# Protein levels in dissected gonad and intestine of adult Caenorhabditis elegans, from single worms and five-worm pools [1-120 of 1443]

Gonads and intestines were hand-dissected from adult wild-type Caenorhabditis elegans and analysed by label-free mass spectrometry, either as tissue from one worm or pooled from five worms. The intestine absorbs and stores nutrients and holds lysosome-related gut granules, while the adult gonad is mostly germline undergoing meiosis and producing oocytes. Comparing single-worm and pooled samples tests whether one animal's tissue yields a usable proteome.

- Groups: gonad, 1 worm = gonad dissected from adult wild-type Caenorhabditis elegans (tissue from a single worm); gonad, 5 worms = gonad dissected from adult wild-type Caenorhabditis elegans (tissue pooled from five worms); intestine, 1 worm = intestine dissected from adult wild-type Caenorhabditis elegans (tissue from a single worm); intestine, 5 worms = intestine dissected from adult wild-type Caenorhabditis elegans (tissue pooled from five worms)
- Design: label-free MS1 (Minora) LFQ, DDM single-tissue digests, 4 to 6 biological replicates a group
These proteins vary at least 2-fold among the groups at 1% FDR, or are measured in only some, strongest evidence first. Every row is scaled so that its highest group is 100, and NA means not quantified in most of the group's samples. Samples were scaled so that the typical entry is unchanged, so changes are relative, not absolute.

- nep-17 – NEPrilysin metallopeptidase family; gonad, 1 worm = <1, gonad, 5 worms = <1, intestine, 1 worm = 61, intestine, 5 worms = 100
- ifc-2 – Intermediate filament protein ifc-2; gonad, 1 worm = NA, gonad, 5 worms = <1, intestine, 1 worm = 99, intestine, 5 worms = 100
- acs-22 – Fatty Acid CoA Synthetase family; gonad, 1 worm = NA, gonad, 5 worms = <1, intestine, 1 worm = 100, intestine, 5 worms = 61
- pmp-5 – ABC transmembrane type-1 domain-containing protein; gonad, 1 worm = NA, gonad, 5 worms = <1, intestine, 1 worm = 44, intestine, 5 worms = 100
- ugt-26 – UDP-glucuronosyltransferase; gonad, 1 worm = NA, gonad, 5 worms = <1, intestine, 1 worm = 67, intestine, 5 worms = 100
- C18B2.5 – G domain-containing protein; gonad, 1 worm = <1, gonad, 5 worms = <1, intestine, 1 worm = 96, intestine, 5 worms = 100
- hpo-34 – ZM domain-containing protein; gonad, 1 worm = <1, gonad, 5 worms = <1, intestine, 1 worm = 84, intestine, 5 worms = 100
- vwa-8 – VWFA domain-containing protein; gonad, 1 worm = NA, gonad, 5 worms = <1, intestine, 1 worm = 100, intestine, 5 worms = 77
- ugt-46 – Putative UDP-glucuronosyltransferase ugt-46; gonad, 1 worm = NA, gonad, 5 worms = <1, intestine, 1 worm = 85, intestine, 5 worms = 100
- nrfl-1 – Na(+)/H(+) exchange regulatory cofactor-like protein nrfl-1; gonad, 1 worm = <1, gonad, 5 worms = <1, intestine, 1 worm = 86, intestine, 5 worms = 100
- CELE_ZK6.11 – CUB_2 domain-containing protein; gonad, 1 worm = <1, gonad, 5 worms = NA, intestine, 1 worm = 100, intestine, 5 worms = 34
- immt-1 – MICOS complex subunit MIC60-1; gonad, 1 worm = <1, gonad, 5 worms = 3, intestine, 1 worm = 89, intestine, 5 worms = 100
- CELE_Y7A5A.1 – FAD-binding PCMH-type domain-containing protein; gonad, 1 worm = NA, gonad, 5 worms = <1, intestine, 1 worm = 100, intestine, 5 worms = 49
- cyp-35c1 – CYtochrome P450 family; gonad, 1 worm = <1, gonad, 5 worms = <1, intestine, 1 worm = 26, intestine, 5 worms = 100
- pcyt-1 – Putative choline-phosphate cytidylyltransferase; gonad, 1 worm = <1, gonad, 5 worms = 2, intestine, 1 worm = 100, intestine, 5 worms = 47
- hmg-5 – HMG box-containing protein 5; gonad, 1 worm = 100, gonad, 5 worms = 99, intestine, 1 worm = NA, intestine, 5 worms = <1
- act-5 – Actin; gonad, 1 worm = 2, gonad, 5 worms = 1, intestine, 1 worm = 96, intestine, 5 worms = 100
- spc-1 – SPeCtrin; gonad, 1 worm = <1, gonad, 5 worms = 2, intestine, 1 worm = 100, intestine, 5 worms = 93
- lron-7 – LRRCT domain-containing protein; gonad, 1 worm = NA, gonad, 5 worms = <1, intestine, 1 worm = 100, intestine, 5 worms = 88
- elo-5 – Long chain fatty acid elongase 5; gonad, 1 worm = 3, gonad, 5 worms = <1, intestine, 1 worm = 100, intestine, 5 worms = 87
- vha-16 – V-type proton ATPase subunit; gonad, 1 worm = 2, gonad, 5 worms = 2, intestine, 1 worm = 100, intestine, 5 worms = 94
- Y54F10AM.8 – Putative phospholipase B-like 3; gonad, 1 worm = 3, gonad, 5 worms = <1, intestine, 1 worm = 83, intestine, 5 worms = 100
- CELE_K06G5.1 – VWFA domain-containing protein; gonad, 1 worm = 3, gonad, 5 worms = <1, intestine, 1 worm = 100, intestine, 5 worms = 67
- elo-2 – Long chain fatty acid elongase 2; gonad, 1 worm = 2, gonad, 5 worms = <1, intestine, 1 worm = 100, intestine, 5 worms = 63
- toe-1 – HEAT repeat-containing protein 1 homolog; gonad, 1 worm = 100, gonad, 5 worms = 84, intestine, 1 worm = <1, intestine, 5 worms = 14
- asp-13 – Peptidase A1 domain-containing protein; gonad, 1 worm = <1, gonad, 5 worms = <1, intestine, 1 worm = 25, intestine, 5 worms = 100
- CELE_T12B3.3 – GP-PDE domain-containing protein; gonad, 1 worm = <1, gonad, 5 worms = <1, intestine, 1 worm = 100, intestine, 5 worms = 98
- folt-2 – Folate-like transporter 2; gonad, 1 worm = 2, gonad, 5 worms = <1, intestine, 1 worm = 100, intestine, 5 worms = 88
- fat-6 – Delta(9)-fatty-acid desaturase fat-6; gonad, 1 worm = 1, gonad, 5 worms = <1, intestine, 1 worm = 100, intestine, 5 worms = 65
- slc-25a10 – Mitochondrial dicarboxylate carrier; gonad, 1 worm = NA, gonad, 5 worms = <1, intestine, 1 worm = 100, intestine, 5 worms = 82
- rbm-34 – RNA Binding Motif protein homolog; gonad, 1 worm = 100, gonad, 5 worms = 90, intestine, 1 worm = 1, intestine, 5 worms = 23
- ucr-2.2 – Peptidase_M16 domain-containing protein; gonad, 1 worm = 1, gonad, 5 worms = 3, intestine, 1 worm = 100, intestine, 5 worms = 77
- sptl-1 – Serine palmitoyltransferase 1; gonad, 1 worm = 1, gonad, 5 worms = 1, intestine, 1 worm = 100, intestine, 5 worms = 73
- CELE_Y46E12BL.2 – NUC173 domain-containing protein; gonad, 1 worm = 100, gonad, 5 worms = 87, intestine, 1 worm = 1, intestine, 5 worms = 18
- dhs-30 – Rhodanese domain-containing protein; gonad, 1 worm = NA, gonad, 5 worms = <1, intestine, 1 worm = 99, intestine, 5 worms = 100
- apy-1 – Apyrase apy-1; gonad, 1 worm = 2, gonad, 5 worms = <1, intestine, 1 worm = 82, intestine, 5 worms = 100
- F23B12.7 – Uncharacterized protein F23B12.7; gonad, 1 worm = 100, gonad, 5 worms = 100, intestine, 1 worm = 1, intestine, 5 worms = 16
- fat-4 – Delta(5) fatty acid desaturase fat-4; gonad, 1 worm = <1, gonad, 5 worms = 1, intestine, 1 worm = 100, intestine, 5 worms = 98
- ugt-23 – UDP-glucuronosyltransferase; gonad, 1 worm = 3, gonad, 5 worms = 1, intestine, 1 worm = 100, intestine, 5 worms = 74
- fat-7 – Delta(9)-fatty-acid desaturase fat-7; gonad, 1 worm = NA, gonad, 5 worms = <1, intestine, 1 worm = 100, intestine, 5 worms = 72
- vha-15 – Probable V-type proton ATPase subunit H 2; gonad, 1 worm = 3, gonad, 5 worms = 2, intestine, 1 worm = 100, intestine, 5 worms = 97
- CELE_F13H8.2 – Utp12 domain-containing protein; gonad, 1 worm = 100, gonad, 5 worms = 83, intestine, 1 worm = 1, intestine, 5 worms = 15
- CELE_Y37E11AM.3 – 3-dehydrosphinganine reductase; gonad, 1 worm = 2, gonad, 5 worms = 2, intestine, 1 worm = 100, intestine, 5 worms = 89
- acox-1.1 – Acyl-coenzyme A oxidase acox-1.1; gonad, 1 worm = 3, gonad, 5 worms = <1, intestine, 1 worm = 89, intestine, 5 worms = 100
- dhrs-4 – Dehydrogenase/reductase SDR family member 4; gonad, 1 worm = 3, gonad, 5 worms = <1, intestine, 1 worm = 100, intestine, 5 worms = 81
- lys-4 – LYSozyme; gonad, 1 worm = 3, gonad, 5 worms = 3, intestine, 1 worm = 100, intestine, 5 worms = 93
- elo-6 – Long chain fatty acid elongase 6; gonad, 1 worm = 3, gonad, 5 worms = <1, intestine, 1 worm = 100, intestine, 5 worms = 76
- acds-10 – ACaD (ACAD, acyl-CoA Dehydrogenase) Sequence homolog; gonad, 1 worm = NA, gonad, 5 worms = 1, intestine, 1 worm = 100, intestine, 5 worms = 92
- nuc-1 – Deoxyribonuclease-2; gonad, 1 worm = NA, gonad, 5 worms = <1, intestine, 1 worm = 21, intestine, 5 worms = 100
- rhr-1 – Ammonium_transp domain-containing protein; gonad, 1 worm = 4, gonad, 5 worms = 2, intestine, 1 worm = 100, intestine, 5 worms = 77
- vha-1 – V-type proton ATPase 16 kDa proteolipid subunit c 1; gonad, 1 worm = 3, gonad, 5 worms = 2, intestine, 1 worm = 78, intestine, 5 worms = 100
- dnj-7 – J domain-containing protein; gonad, 1 worm = NA, gonad, 5 worms = 1, intestine, 1 worm = 100, intestine, 5 worms = 89
- cytb-5.1 – Cytochrome b5 heme-binding domain-containing protein; gonad, 1 worm = 4, gonad, 5 worms = 1, intestine, 1 worm = 62, intestine, 5 worms = 100
- B0395.3 – Carn_acyltransf domain-containing protein; gonad, 1 worm = NA, gonad, 5 worms = <1, intestine, 1 worm = 86, intestine, 5 worms = 100
- clec-63 – C-type LECtin; gonad, 1 worm = 1, gonad, 5 worms = 2, intestine, 1 worm = 100, intestine, 5 worms = 27
- B0511.6 – ATP-dependent RNA helicase; gonad, 1 worm = 100, gonad, 5 worms = 79, intestine, 1 worm = 2, intestine, 5 worms = 21
- vha-12 – V-type proton ATPase subunit B 1; gonad, 1 worm = 3, gonad, 5 worms = 2, intestine, 1 worm = 89, intestine, 5 worms = 100
- snrp-200 – U5 small nuclear ribonucleoprotein 200 kDa helicase; gonad, 1 worm = 100, gonad, 5 worms = 97, intestine, 1 worm = 2, intestine, 5 worms = 28
- alh-13 – Probable delta-1-pyrroline-5-carboxylate synthase; gonad, 1 worm = <1, gonad, 5 worms = NA, intestine, 1 worm = 100, intestine, 5 worms = 94
- ncs-2 – Neuronal calcium sensor 2; gonad, 1 worm = 3, gonad, 5 worms = 2, intestine, 1 worm = 100, intestine, 5 worms = 56
- vha-10 – Probable V-type proton ATPase subunit G; gonad, 1 worm = 4, gonad, 5 worms = 3, intestine, 1 worm = 65, intestine, 5 worms = 100
- nlt-1 – Non-specific lipid-transfer protein-like 1; gonad, 1 worm = 2, gonad, 5 worms = 3, intestine, 1 worm = 58, intestine, 5 worms = 100
- vha-9 – Probable V-type proton ATPase subunit F; gonad, 1 worm = 5, gonad, 5 worms = 3, intestine, 1 worm = 86, intestine, 5 worms = 100
- let-767 – Very-long-chain 3-oxooacyl-coA reductase let-767; gonad, 1 worm = 4, gonad, 5 worms = 3, intestine, 1 worm = 100, intestine, 5 worms = 95
- ccar-1 – SAP domain-containing protein; gonad, 1 worm = 100, gonad, 5 worms = 95, intestine, 1 worm = 3, intestine, 5 worms = 14
- let-716 – S1 motif domain-containing protein; gonad, 1 worm = 100, gonad, 5 worms = 80, intestine, 1 worm = 2, intestine, 5 worms = 18
- T26C12.1 – 2-hydroxyacyl-CoA lyase 2; gonad, 1 worm = 4, gonad, 5 worms = 6, intestine, 1 worm = 100, intestine, 5 worms = 100
- vha-14 – V-type proton ATPase subunit D; gonad, 1 worm = 3, gonad, 5 worms = 2, intestine, 1 worm = 80, intestine, 5 worms = 100
- alh-4 – Aldehyde dehydrogenase; gonad, 1 worm = 2, gonad, 5 worms = 4, intestine, 1 worm = 100, intestine, 5 worms = 99
- acox-1.2 – Acyl-coenzyme A oxidase acox-1.2; gonad, 1 worm = NA, gonad, 5 worms = <1, intestine, 1 worm = 100, intestine, 5 worms = 66
- vha-19 – V-type proton ATPase subunit S1; gonad, 1 worm = 5, gonad, 5 worms = 4, intestine, 1 worm = 96, intestine, 5 worms = 100
- npp-1 – Nup54 domain-containing protein; gonad, 1 worm = 99, gonad, 5 worms = 100, intestine, 1 worm = 1, intestine, 5 worms = 6
- K11H3.3 – Putative tricarboxylate transport protein, mitochondrial; gonad, 1 worm = 2, gonad, 5 worms = 2, intestine, 1 worm = 81, intestine, 5 worms = 100
- nrf-5 – Nose resistant to fluoxetine protein 5; gonad, 1 worm = 4, gonad, 5 worms = 4, intestine, 1 worm = 79, intestine, 5 worms = 100
- ucr-2.1 – Ubiquinol-Cytochrome c oxidoReductase complex; gonad, 1 worm = 2, gonad, 5 worms = 2, intestine, 1 worm = 100, intestine, 5 worms = 93
- aly-2 – FoP_duplication domain-containing protein; gonad, 1 worm = 100, gonad, 5 worms = 77, intestine, 1 worm = 1, intestine, 5 worms = 11
- ugt-62 – UDP-glucuronosyltransferase; gonad, 1 worm = 2, gonad, 5 worms = 1, intestine, 1 worm = 86, intestine, 5 worms = 100
- C24H12.4 – ATP-dependent RNA helicase; gonad, 1 worm = 98, gonad, 5 worms = 100, intestine, 1 worm = 1, intestine, 5 worms = 21
- decr-1.1 – Uncharacterized oxidoreductase F53C11.3; gonad, 1 worm = 2, gonad, 5 worms = 1, intestine, 1 worm = 100, intestine, 5 worms = 94
- vha-8 – V-type proton ATPase subunit E; gonad, 1 worm = 2, gonad, 5 worms = 2, intestine, 1 worm = 70, intestine, 5 worms = 100
- lys-8 – LYSozyme; gonad, 1 worm = NA, gonad, 5 worms = 1, intestine, 1 worm = 100, intestine, 5 worms = 78
- fat-2 – Delta(12) fatty acid desaturase fat-2; gonad, 1 worm = 3, gonad, 5 worms = <1, intestine, 1 worm = 100, intestine, 5 worms = 76
- art-1 – Probable very-long-chain enoyl-CoA reductase art-1; gonad, 1 worm = 4, gonad, 5 worms = 4, intestine, 1 worm = 100, intestine, 5 worms = 89
- asp-6 – Aspartic protease 6; gonad, 1 worm = 6, gonad, 5 worms = 5, intestine, 1 worm = 100, intestine, 5 worms = 55
- acl-1 – Putative 1-acyl-sn-glycerol-3-phosphate acyltransferase acl-1; gonad, 1 worm = NA, gonad, 5 worms = 1, intestine, 1 worm = 62, intestine, 5 worms = 100
- top-2 – DNA topoisomerase 2 top-2; gonad, 1 worm = 100, gonad, 5 worms = 93, intestine, 1 worm = 3, intestine, 5 worms = 13
- wdr-12 – Ribosome biogenesis protein WDR12 homolog; gonad, 1 worm = 100, gonad, 5 worms = 75, intestine, 1 worm = 3, intestine, 5 worms = 18
- CELE_F38A1.8 – SRP54 domain-containing protein; gonad, 1 worm = 2, gonad, 5 worms = 14, intestine, 1 worm = 74, intestine, 5 worms = 100
- sft-4 – Surfeit locus protein 4 homolog; gonad, 1 worm = 4, gonad, 5 worms = 2, intestine, 1 worm = 76, intestine, 5 worms = 100
- asp-1 – Aspartic protease 1; gonad, 1 worm = 5, gonad, 5 worms = 6, intestine, 1 worm = 100, intestine, 5 worms = 54
- fitm-2 – Acyl-coenzyme A diphosphatase FITM2; gonad, 1 worm = 2, gonad, 5 worms = 2, intestine, 1 worm = 100, intestine, 5 worms = 55
- CELE_R09F10.1 – Papain family cysteine protease; gonad, 1 worm = NA, gonad, 5 worms = 2, intestine, 1 worm = 100, intestine, 5 worms = 53
- CELE_Y75B8A.7 – U3 small nucleolar ribonucleoprotein protein MPP10; gonad, 1 worm = 100, gonad, 5 worms = 72, intestine, 1 worm = 3, intestine, 5 worms = 15
- prp-8 – Pre-mRNA-splicing factor 8 homolog; gonad, 1 worm = 100, gonad, 5 worms = 92, intestine, 1 worm = 3, intestine, 5 worms = 20
- asg-2 – Probable ATP synthase subunit g 2, mitochondrial; gonad, 1 worm = 5, gonad, 5 worms = 4, intestine, 1 worm = 100, intestine, 5 worms = 98
- vha-13 – V-type proton ATPase catalytic subunit A; gonad, 1 worm = 5, gonad, 5 worms = 3, intestine, 1 worm = 100, intestine, 5 worms = 99
- hpo-19 – NADH-cytochrome b5 reductase; gonad, 1 worm = 5, gonad, 5 worms = 4, intestine, 1 worm = 100, intestine, 5 worms = 92
- slc-25a18.1 – SLC (SoLute Carrier) homolog; gonad, 1 worm = 5, gonad, 5 worms = 4, intestine, 1 worm = 82, intestine, 5 worms = 100
- bckd-1b – Transket_pyr domain-containing protein; gonad, 1 worm = 7, gonad, 5 worms = 6, intestine, 1 worm = 93, intestine, 5 worms = 100
- emb-8 – NADPH--cytochrome P450 reductase; gonad, 1 worm = 1, gonad, 5 worms = 4, intestine, 1 worm = 78, intestine, 5 worms = 100
- dhs-9 – DeHydrogenases, Short chain; gonad, 1 worm = 2, gonad, 5 worms = 4, intestine, 1 worm = 100, intestine, 5 worms = 78
- B0495.7 – Putative endoplasmic reticulum metallopeptidase 1-A; gonad, 1 worm = 4, gonad, 5 worms = 5, intestine, 1 worm = 100, intestine, 5 worms = 76
- dsc-4 – Microsomal triglyceride transfer protein homolog; gonad, 1 worm = 9, gonad, 5 worms = 4, intestine, 1 worm = 100, intestine, 5 worms = 79
- clec-150 – C-type lectin domain-containing protein; gonad, 1 worm = 3, gonad, 5 worms = 5, intestine, 1 worm = 100, intestine, 5 worms = 56
- rpl-11.2 – Large ribosomal subunit protein uL5B; gonad, 1 worm = 7, gonad, 5 worms = 4, intestine, 1 worm = 100, intestine, 5 worms = 80
- CELE_Y105C5B.15 – Purple acid phosphatase; gonad, 1 worm = NA, gonad, 5 worms = <1, intestine, 1 worm = 49, intestine, 5 worms = 100
- CELE_T21H3.1 – Lipase_3 domain-containing protein; gonad, 1 worm = 7, gonad, 5 worms = 4, intestine, 1 worm = 100, intestine, 5 worms = 24
- nra-4 – Nicotinic receptor-associated protein 4; gonad, 1 worm = 3, gonad, 5 worms = 8, intestine, 1 worm = 91, intestine, 5 worms = 100
- ldp-1 – Lipid droplet localized protein; gonad, 1 worm = 7, gonad, 5 worms = 5, intestine, 1 worm = 90, intestine, 5 worms = 100
- C14B9.2 – Probable protein disulfide-isomerase A4; gonad, 1 worm = 4, gonad, 5 worms = 4, intestine, 1 worm = 100, intestine, 5 worms = 70
- cdr-6 – CaDmium Responsive; gonad, 1 worm = 5, gonad, 5 worms = 3, intestine, 1 worm = 100, intestine, 5 worms = 99
- aagr-2 – P-type domain-containing protein; gonad, 1 worm = 4, gonad, 5 worms = 5, intestine, 1 worm = 100, intestine, 5 worms = 74
- ddx-19 – RNA helicase; gonad, 1 worm = 93, gonad, 5 worms = 100, intestine, 1 worm = 2, intestine, 5 worms = 8
- CELE_R10H10.3 – CUB domain-containing protein; gonad, 1 worm = 2, gonad, 5 worms = 6, intestine, 1 worm = 100, intestine, 5 worms = 49
- CELE_F42A10.6 – MD-2-related lipid-recognition domain-containing protein; gonad, 1 worm = 2, gonad, 5 worms = 3, intestine, 1 worm = 100, intestine, 5 worms = 70
- hmt-1 – Heavy metal tolerance factor 1; gonad, 1 worm = NA, gonad, 5 worms = 2, intestine, 1 worm = 98, intestine, 5 worms = 100
- CELE_R186.3 – Signal recognition particle receptor subunit beta; gonad, 1 worm = 4, gonad, 5 worms = 9, intestine, 1 worm = 82, intestine, 5 worms = 100
- spl-1 – Sphingosine-1-phosphate lyase; gonad, 1 worm = 4, gonad, 5 worms = 4, intestine, 1 worm = 100, intestine, 5 worms = 91
- vgln-1 – ViGiLN homolog; gonad, 1 worm = 6, gonad, 5 worms = 7, intestine, 1 worm = 82, intestine, 5 worms = 100
- K12H4.3 – Ribosome biogenesis protein BRX1 homolog; gonad, 1 worm = 100, gonad, 5 worms = 84, intestine, 1 worm = 4, intestine, 5 worms = 21

Intestinal proteins such as the intermediate filament IFC-2, the intestinal actin ACT-5, the neprilysin NEP-17, V-ATPase and fatty-acid elongases and desaturases (ELO-2, ELO-5, FAT-6) are near their highest in intestine and near zero in gonad. Proteins of RNA processing and germline biology, such as TOE-1, RBM-34 and GTBP-1, peak in gonad instead. Differences between single-worm and five-worm samples of the same tissue mostly reflect the amount of input material, not biology.